## Glycolytic phosphate intermediates in wild-type and gasdermin D knockout mouse bone marrow-derived macrophages during NLRP3 inflammasome activation

Mouse bone marrow-derived macrophages from wild-type or gasdermin D (GSDMD) knockout mice were left untreated, primed with LPS, or primed with LPS and then given 5 mM extracellular ATP for 30 minutes, with or without the pyruvate dehydrogenase kinase inhibitor JX06. The study reports that JX06 dampens the inflammasome independently of its canonical role in regulating pyruvate dehydrogenase. LPS priming followed by ATP is a standard way to activate the NLRP3 inflammasome. GSDMD forms the membrane pores that cause pyroptotic cell death downstream of caspase-1, so knockout cells activate the inflammasome but resist lysis. Phosphorylated sugars and glycolytic intermediates were measured by targeted LC-MS/MS.

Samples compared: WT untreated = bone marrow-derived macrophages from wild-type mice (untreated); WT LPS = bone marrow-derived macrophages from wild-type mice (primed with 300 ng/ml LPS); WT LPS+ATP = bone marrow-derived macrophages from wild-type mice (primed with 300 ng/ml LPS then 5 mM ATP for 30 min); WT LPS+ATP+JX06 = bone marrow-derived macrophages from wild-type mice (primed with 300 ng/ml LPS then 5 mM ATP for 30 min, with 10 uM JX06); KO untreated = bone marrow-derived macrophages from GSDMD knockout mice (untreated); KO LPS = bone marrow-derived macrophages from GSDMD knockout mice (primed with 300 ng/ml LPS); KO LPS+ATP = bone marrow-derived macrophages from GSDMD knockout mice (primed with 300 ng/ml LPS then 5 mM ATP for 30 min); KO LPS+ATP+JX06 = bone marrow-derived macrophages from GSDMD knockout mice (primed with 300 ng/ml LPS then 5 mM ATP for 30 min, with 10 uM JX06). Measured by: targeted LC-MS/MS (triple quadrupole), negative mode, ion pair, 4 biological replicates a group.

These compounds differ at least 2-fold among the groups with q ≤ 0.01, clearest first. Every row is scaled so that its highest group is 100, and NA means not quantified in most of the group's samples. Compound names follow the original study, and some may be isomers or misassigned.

name	WT untreated	WT LPS	WT LPS+ATP	WT LPS+ATP+JX06	KO untreated	KO LPS	KO LPS+ATP	KO LPS+ATP+JX06
Phosphoenolpyruvic acid	<1	1	58	97	<1	1	97	100
2,3-Bisphosphoglyceric acid	2	2	57	71	2	2	100	83
3-Phosphoglyceric acid or 2-Phosphoglyceric acid	4	3	48	84	4	4	89	100
Fructose 1,6-bisphosphate	3	7	45	85	7	6	100	96
Glucose 6-phosphate or Fructose 6-phosphate	3	8	100	57	5	12	42	49
Glucose 1-phosphate	6	9	100	62	6	18	51	56
Glycerol 3-phosphate	23	70	87	79	45	100	71	79

Phosphoenolpyruvate, 3-/2-phosphoglycerate, 2,3-bisphosphoglycerate and fructose 1,6-bisphosphate stay low in untreated and LPS-only cells and rise steeply only in the ATP-stimulated groups, in both genotypes and with or without JX06, though less so in wild-type cells given LPS and ATP without JX06. Hexose phosphates behave differently and peak in wild-type cells given LPS and ATP. The extracellular ATP was applied at millimolar concentration, and the protocol does not describe washing the cells before extraction.